== Mouse lymph node B cells: proteome under single and combined anti-IgM, anti-CD40 and IL-4 stimulation (1 to 193 of 4641) ==

B cells from mouse lymph nodes were left unstimulated or cultured for 40 hours with anti-IgM (mimicking antigen binding to the B cell receptor), anti-CD40 (mimicking T cell help), IL-4, or combinations of these. CD40 and B cell receptor signals together model T cell-dependent activation, while IL-4 mainly supports survival and class switching. Activation drives B cells out of quiescence into growth and division, a process that depends on mTORC1 and MYC.

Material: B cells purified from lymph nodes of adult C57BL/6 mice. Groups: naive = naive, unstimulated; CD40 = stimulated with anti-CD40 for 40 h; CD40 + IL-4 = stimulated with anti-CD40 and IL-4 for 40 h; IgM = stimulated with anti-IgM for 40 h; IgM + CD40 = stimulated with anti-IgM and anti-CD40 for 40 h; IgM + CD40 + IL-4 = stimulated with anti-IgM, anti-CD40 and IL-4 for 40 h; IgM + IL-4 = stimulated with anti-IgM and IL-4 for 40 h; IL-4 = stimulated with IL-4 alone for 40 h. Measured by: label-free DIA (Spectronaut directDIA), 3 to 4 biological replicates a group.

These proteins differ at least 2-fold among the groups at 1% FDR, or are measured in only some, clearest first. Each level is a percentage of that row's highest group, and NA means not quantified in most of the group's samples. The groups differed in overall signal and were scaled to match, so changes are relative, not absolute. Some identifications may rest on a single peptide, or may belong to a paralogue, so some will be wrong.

gene	description	naive	CD40	CD40 + IL-4	IgM	IgM + CD40	IgM + CD40 + IL-4	IgM + IL-4	IL-4
Cyp51a1	Lanosterol 14-alpha demethylase	2	18	38	50	79	100	74	18
Tacc3	Transforming acidic coiled-coil-containing protein 3	<1	13	49	84	100	83	69	20
Samsn1	SAM domain-containing protein SAMSN-1	3	12	78	18	26	100	79	84
Hmgcs1	Hydroxymethylglutaryl-CoA synthase, cytoplasmic	1	14	41	41	81	100	76	17
Hells	Lymphocyte-specific helicase	<1	24	76	89	100	86	86	22
Sell	L-selectin	27	62	25	4	2	<1	1	100
Arhgef18	Rho guanine nucleotide exchange factor 18	100	42	7	3	1	<1	<1	37
Grap2	GRB2-related adaptor protein 2	100	67	30	8	9	2	4	65
Ly6d	Lymphocyte antigen 6D	55	100	15	43	42	2	3	15
Dhcr24	Delta(24)-sterol reductase	2	26	74	46	66	100	81	47
Dok3	Docking protein 3	100	60	7	14	6	2	3	28
Kpna2	Importin subunit alpha-1	3	15	52	67	100	93	80	17
Bank1	B-cell scaffold protein with ankyrin repeats	100	77	25	15	11	3	5	67
Slfn5	Schlafen family member 5	76	9	13	<1	2	<1	<1	100
Hk2	Hexokinase-2	2	14	56	53	99	100	77	16
Slc16a1	Monocarboxylate transporter 1	2	39	63	96	100	99	98	26
Mthfd2	Bifunctional methylenetetrahydrofolate dehydrogenase/cyclohydrolase, mitochondrial	2	19	54	73	100	99	66	15
Smc2	Structural maintenance of chromosomes protein 2	3	26	76	100	95	98	89	28
Itgb7	Integrin beta-7	100	92	7	4	2	1	NA	35
Pmvk	Phosphomevalonate kinase	2	11	40	28	49	100	92	22
Smc4	Structural maintenance of chromosomes protein 4	3	26	77	93	97	100	97	27
Ncapd2	Condensin complex subunit 1	2	24	69	100	98	95	93	25
Ripor2	Rho family-interacting cell polarization regulator 2	100	65	21	16	8	3	10	93
St6gal1	Beta-galactoside alpha-2,6-sialyltransferase 1	24	11	79	2	4	40	47	100
Pakap	PALM2-AKAP2 fusion protein	21	22	100	1	9	14	9	30
Ighd	A0A0A6Immunoglobulin heavy constant delta	100	87	34	19	11	3	6	77
Rasgrp2	RAS guanyl-releasing protein 2	100	58	19	10	6	2	3	53
Lss	Lanosterol synthase	5	23	74	35	72	100	87	36
Fcer2	Low affinity immunoglobulin epsilon Fc receptor	21	53	100	3	3	20	12	13
Timeless	Protein timeless homolog	1	26	61	100	97	87	75	24
Syk	Tyrosine-protein kinase SYK	100	92	21	20	22	5	5	46
Tfrc	Transferrin receptor protein 1	4	20	65	86	100	82	78	22
Ercc6l	DNA excision repair protein ERCC-6-like	2	22	73	98	100	98	95	23
Dnmt3a	DNA (cytosine-5)-methyltransferase 3A	4	21	59	67	70	80	100	31
Dut	Deoxyuridine 5'-triphosphate nucleotidohydrolase	3	19	45	83	100	70	59	14
Cyp4f3	Cytochrome P450 4F3	100	64	17	6	3	3	6	42
Pdp1	[Pyruvate dehydrogenase [acetyl-transferring]]-phosphatase 1, mitochondrial	100	5	3	2	1	2	3	5
Pex19	Peroxisomal biogenesis factor 19	3	7	89	89	90	91	99	100
Eme2	Structure-specific endonuclease subunit EME2	100	35	2	10	14	7	2	3
Cdkn1b	Cyclin-dependent kinase inhibitor 1B	100	60	11	4	5	2	4	44
Cd55	Complement decay-accelerating factor, GPI-anchored	100	51	5	4	2	1	2	25
Otud5	OTU domain-containing protein 5	3	18	70	64	86	100	97	30
Lig1	DNA ligase 1	6	26	77	90	92	93	100	33
Pyhin1	Pyrin and HIN domain-containing protein 1	100	56	12	15	10	6	7	36
Ssna1	Microtubule nucleation factor SSNA1	39	3	69	100	89	100	86	53
Stmn1	Stathmin	4	31	53	100	71	51	48	22
Zbtb2	Q3V3Zinc finger and BTB domain containing 2	15	8	100	2	2	14	89	91
Trip13	Pachytene checkpoint protein 2 homolog	2	18	54	79	100	98	74	16
Gmfg	Glia maturation factor gamma	100	50	16	12	9	7	6	41
Actbl2	Beta-actin-like protein 2	100	18	8	5	5	6	7	11
Hirip3	HIRA-interacting protein 3	5	27	56	84	100	83	70	23
Cr2	Complement receptor type 2	100	78	8	14	9	4	6	11
Gstt3	Glutathione S-transferase theta-3	<1	NA	34	46	41	100	75	22
Mki67	Proliferation marker protein Ki-67	2	20	77	96	84	92	100	25
Itgb3	Integrin beta-3	NA	43	78	2	2	22	26	100
Pole	DNA polymerase epsilon catalytic subunit A	4	16	80	81	95	99	100	24
H2ac20	Histone H2A type 2-C	100	3	<1	2	1	<1	<1	NA
Wdhd1	WD repeat and HMG-box DNA-binding protein 1	6	23	69	100	98	95	91	26
Rrm1	Ribonucleoside-diphosphate reductase large subunit	5	23	75	92	100	96	97	28
Bsg	Basigin	6	26	52	64	88	100	80	21
Zbtb38	Q3CtBP-interacting BTB zinc finger protein	6	6	56	2	NA	69	72	100
Chchd6	MICOS complex subunit Mic25	5	16	70	45	50	80	100	33
Plxnd1	Plexin-D1	NA	9	2	84	100	12	21	NA
Lpp	Lipoma-preferred partner homolog	21	22	91	4	4	36	45	100
Pde2a	cGMP-dependent 3',5'-cyclic phosphodiesterase	100	59	16	3	3	1	3	81
Zwint	Outer kinetochore KNL1 complex subunit ZWINT	6	26	100	74	78	97	97	42
Inf2	Inverted formin-2	7	24	63	44	74	96	100	33
Xylt1	Xylosyltransferase 1	NA	1	59	6	1	71	100	75
H2-DMa	Class II histocompatibility antigen, M alpha chain	47	42	73	8	8	33	40	100
H3c2	Histone H3.2	100	17	30	<1	<1	4	12	51
Ceacam1	Cell adhesion molecule CEACAM1	73	100	11	33	15	4	7	33
Slc37a2	Glucose-6-phosphate exchanger SLC37A2	5	3	85	1	2	100	64	63
Rasa3	Ras GTPase-activating protein 3	89	55	36	8	5	6	11	100
Niban3	D3Niban apoptosis regulator 3	3	44	14	94	100	25	26	10
Rps6ka5	Ribosomal protein S6 kinase alpha-5	82	100	14	6	5	3	12	36
Cd1d1	Antigen-presenting glycoprotein CD1d1	71	100	6	21	15	3	2	14
Cebpz	CCAAT/enhancer-binding protein zeta	9	48	33	99	100	63	36	21
Fgd3	FYVE, RhoGEF and PH domain-containing protein 3	100	63	17	17	11	3	5	38
H2-DMb1	Class II histocompatibility antigen, M beta 1 chain	30	40	100	8	9	35	48	96
Rgs14	Regulator of G-protein signaling 14	100	53	14	19	10	4	8	30
Cdt1	DNA replication factor Cdt1	100	44	14	5	2	2	3	43
Shq1	Protein SHQ1 homolog	4	31	53	83	84	100	83	37
Cd38	ADP-ribosyl cyclase/cyclic ADP-ribose hydrolase 1	100	72	20	34	19	7	9	52
Serpinb9	Leukocyte elastase inhibitor	4	6	44	7	17	100	70	29
Ublcp1	Ubiquitin-like domain-containing CTD phosphatase 1	100	54	14	16	12	10	11	36
Serpinb1a	Leukocyte elastase inhibitor A	100	57	17	17	11	9	10	44
Nudt19	Acyl-coenzyme A diphosphatase NUDT19	4	17	98	34	72	77	100	52
Slc28a2	Sodium/nucleoside cotransporter 2	100	66	16	17	14	6	9	35
Cd79b	B-cell antigen receptor complex-associated protein beta chain	84	100	67	14	7	13	15	97
Il16	Pro-interleukin-16	100	79	21	20	17	9	10	40
Efr3a	Protein EFR3 homolog A	100	17	11	14	12	9	8	13
Ncapg	E9Non-SMC condensin I complex, subunit G	2	20	70	100	100	96	89	28
Kctd12	BTB/POZ domain-containing protein KCTD12	100	89	16	32	25	10	12	47
Dohh	Deoxyhypusine hydroxylase	3	15	75	74	100	91	80	33
Hba	Hemoglobin subunit alpha	53	100	17	17	12	9	6	30
Apoh	Beta-2-glycoprotein 1	55	100	8	NA	NA	4	2	16
Aebp2	Zinc finger protein AEBP2	5	17	70	53	100	92	79	28
Stard4	StAR-related lipid transfer protein 4	5	29	48	50	90	100	68	30
Slc7a5	Large neutral amino acids transporter small subunit 1	7	57	73	87	100	92	75	39
Topbp1	DNA topoisomerase 2-binding protein 1	4	13	75	85	100	98	92	32
Tec	Tyrosine-protein kinase Tec	100	73	41	6	5	9	8	47
Ccl22	C-C motif chemokine 22	NA	NA	4	21	100	5	<1	NA
Ganc	Neutral alpha-glucosidase C	100	54	15	12	9	7	9	39
Anxa1	Annexin A1	100	60	13	13	9	5	4	27
Myof	Myoferlin	6	4	33	NA	NA	2	10	100
Nox1	NADPH oxidase 1	72	89	8	100	71	17	8	9
Casp6	Caspase-6	43	28	49	16	10	51	60	100
Notch2	Neurogenic locus notch homolog protein 2	6	45	100	83	92	86	98	94
Marcks	Myristoylated alanine-rich C-kinase substrate	5	90	62	94	74	100	92	42
Wdfy2	WD repeat and FYVE domain-containing protein 2	16	6	41	NA	NA	2	7	100
Pfdn1	Prefoldin subunit 1	52	9	76	90	93	100	87	65
Slc12a2	Solute carrier family 12 member 2	3	27	100	71	84	92	86	48
Cd79a	B-cell antigen receptor complex-associated protein alpha chain	67	100	44	18	14	9	10	75
Kbtbd11	Kelch repeat and BTB domain-containing protein 11	100	39	12	7	5	13	13	32
Mindy3	Ubiquitin carboxyl-terminal hydrolase MINDY-3	5	47	45	77	100	80	64	38
Itpr3	Inositol 1,4,5-trisphosphate-gated calcium channel ITPR3	100	55	30	18	14	9	12	51
Ifih1	Interferon-induced helicase C domain-containing protein 1	1	7	6	97	100	48	64	5
Ncapd3	Condensin-2 complex subunit D3	2	18	70	92	100	99	89	23
Mecp2	Methyl-CpG-binding protein 2	100	74	21	17	12	10	11	47
Sdhaf2	Succinate dehydrogenase assembly factor 2, mitochondrial	NA	5	64	81	100	75	81	38
Rigi	Antiviral innate immune response receptor RIG-I	100	52	27	16	14	9	12	55
Dennd1c	DENN domain-containing protein 1C	100	34	16	9	5	5	11	77
Lrrk2	Leucine-rich repeat serine/threonine-protein kinase 2	80	64	32	6	13	8	3	100
Thbs4	Thrombospondin-4	41	100	8	6	6	3	2	14
Gimap7	Q8GTPase, IMAP family member 7	100	54	22	17	15	9	8	30
Slc2a6	Solute carrier family 2, facilitated glucose transporter member 6	4	23	94	29	35	50	44	100
C4b	Complement C4-B	100	94	11	11	10	5	3	17
Cutc	Copper homeostasis protein cutC homolog	100	44	15	16	13	10	10	39
Fcrl1	Fc receptor-like protein 1	75	100	6	32	47	5	NA	15
N4bp2l1	NEDD4-binding protein 2-like 1	27	84	59	8	8	3	4	100
Irf1	Interferon regulatory factor 1	5	53	85	12	71	73	72	100
Arhgap45	Rho GTPase-activating protein 45	100	67	29	18	13	13	15	71
Prim2	DNA primase large subunit	10	29	75	99	100	92	96	34
Pola1	DNA polymerase alpha catalytic subunit	9	30	73	100	99	85	87	27
Tnfaip8l2	Tumor necrosis factor alpha-induced protein 8-like protein 2	100	64	25	15	13	10	15	75
Icam1	Intercellular adhesion molecule 1	10	76	52	63	100	34	31	27
Rin3	Ras and Rab interactor 3	100	78	20	34	24	8	11	50
Fcrla	Fc receptor-like A	100	59	11	44	21	10	16	36
Acss1	Acetyl-coenzyme A synthetase 2-like, mitochondrial	100	68	19	21	13	11	10	51
Slc6a6	Sodium- and chloride-dependent taurine transporter	3	16	45	81	100	64	47	23
Vrk3	Serine/threonine-protein kinase VRK3	100	50	29	13	13	11	15	53
Cd22	B-cell receptor CD22	80	77	56	20	16	11	14	100
Ckap2	Cytoskeleton-associated protein 2	NA	3	75	70	72	87	100	15
Gpd1l	Glycerol-3-phosphate dehydrogenase 1-like protein	100	69	20	26	18	12	13	48
Asns	Asparagine synthetase [glutamine-hydrolyzing]	NA	2	28	7	30	100	57	6
Pik3cg	Phosphatidylinositol 4,5-bisphosphate 3-kinase catalytic subunit gamma isoform	100	13	5	7	2	3	8	16
Ccr6	C-C chemokine receptor type 6	22	55	5	100	52	NA	NA	3
Larp4	La-related protein 4	11	39	77	76	98	100	88	52
Abr	Active breakpoint cluster region-related protein	100	54	15	12	12	3	10	42
Rrp1b	Ribosomal RNA processing protein 1 homolog B	11	39	100	71	90	100	93	41
Itgb1	Integrin beta-1	11	51	61	100	97	77	79	48
Plscr1	Phospholipid scramblase 1	NA	5	49	63	72	80	100	26
Ube2d3	Ubiquitin-conjugating enzyme E2 D3	27	2	90	NA	NA	100	98	88
Pecam1	Platelet endothelial cell adhesion molecule	90	100	23	24	17	7	10	64
Pcna	Proliferating cell nuclear antigen	10	29	55	100	95	93	89	27
Crocc	Rootletin	100	46	13	7	6	3	5	45
Mcm6	DNA replication licensing factor MCM6	11	39	83	100	92	90	86	38
Acsl4	Long-chain-fatty-acid--CoA ligase 4	13	20	61	42	65	100	86	44
Heatr3	HEAT repeat-containing protein 3	11	35	77	72	95	100	91	35
Itga4	Integrin alpha-4	73	100	22	47	33	7	10	31
Crat	Carnitine O-acetyltransferase	100	38	52	7	5	11	28	99
Ifit3	Interferon-induced protein with tetratricopeptide repeats 3	100	5	2	1	<1	<1	<1	5
Trp53i11	Tumor protein p53-inducible protein 11	100	65	30	17	13	11	13	63
Twsg1	Twisted gastrulation protein homolog 1	NA	8	57	27	23	97	100	62
Znf787	Zinc finger protein 787	33	8	91	5	3	17	80	100
Ubl3	Ubiquitin-like protein 3	11	4	39	3	3	12	20	100
H1-1	Histone H1.1	100	65	17	22	17	13	12	33
Fcmr	Immunoglobulin mu Fc receptor	79	100	16	61	25	6	15	32
Mcm3	DNA replication licensing factor MCM3	11	40	80	100	97	79	79	37
Ampd3	AMP deaminase 3	100	91	20	8	NA	4	3	42
Sp100	Nuclear autoantigen Sp-100	100	80	31	30	23	13	14	64
Rbl2	Retinoblastoma-like protein 2	98	76	17	NA	NA	2	6	100
Ncapg2	Condensin-2 complex subunit G2	NA	11	90	89	100	100	92	27
Serpinc1	Antithrombin-III	39	100	11	12	11	6	3	18
Etv6	Transcription factor ETV6	6	33	100	58	92	68	72	40
Gsn	Gelsolin	100	77	19	27	18	13	15	49
A2m	Alpha-2-macroglobulin-P	40	100	9	12	11	6	4	19
Edrf1	Erythroid differentiation-related factor 1	6	37	74	60	94	100	83	37
Idi1	Isopentenyl-diphosphate Delta-isomerase 1	9	26	53	40	76	100	64	25
Scarb1	Scavenger receptor class B member 1	NA	NA	73	84	100	97	86	5
Mycbp	c-Myc-binding protein	54	9	78	85	100	100	80	78
Calhm2	Calcium homeostasis modulator protein 2	100	36	6	20	13	6	9	22
Far1	Fatty acyl-CoA reductase 1	11	28	58	94	94	100	75	29
Cd44	CD44 antigen	12	37	100	78	73	75	69	30
Vgll4	Transcription cofactor vestigial-like protein 4	5	NA	33	14	9	100	89	12
Plbd1	Phospholipase B-like 1	98	46	91	11	6	11	14	100
Slamf7	SLAM family member 7	10	37	100	29	47	58	51	76
Ezh2	Histone-lysine N-methyltransferase EZH2	12	26	86	77	100	94	84	29
Mcm7	DNA replication licensing factor MCM7	13	38	81	100	93	92	92	41
Dhx40	Probable ATP-dependent RNA helicase DHX40	74	41	44	7	10	18	38	100
Grsf1	G-rich sequence factor 1	10	25	58	88	100	89	79	24
Cpt1a	Carnitine O-palmitoyltransferase 1, liver isoform	100	58	18	20	13	10	11	54
Pfdn5	Prefoldin subunit 5	25	11	71	91	100	100	96	68

Cholesterol-synthesis enzymes such as Cyp51a1, Hmgcs1, Lss, Dhcr24 and Pmvk rise with stimulation and are highest with anti-IgM, anti-CD40 and IL-4 together, and lowest in naive cells. Condensin subunits (Smc2, Smc4, Ncapd2) and Tacc3 also rise with stimulation, reaching their highest levels in the anti-IgM-containing conditions, consistent with cells preparing to divide. Resting B cell proteins such as IgD, Bank1, Rasgrp2, Itgb7 and L-selectin are highest in naive or IL-4-only cells, and the IL-4 target CD23 (Fcer2) peaks with anti-CD40 plus IL-4.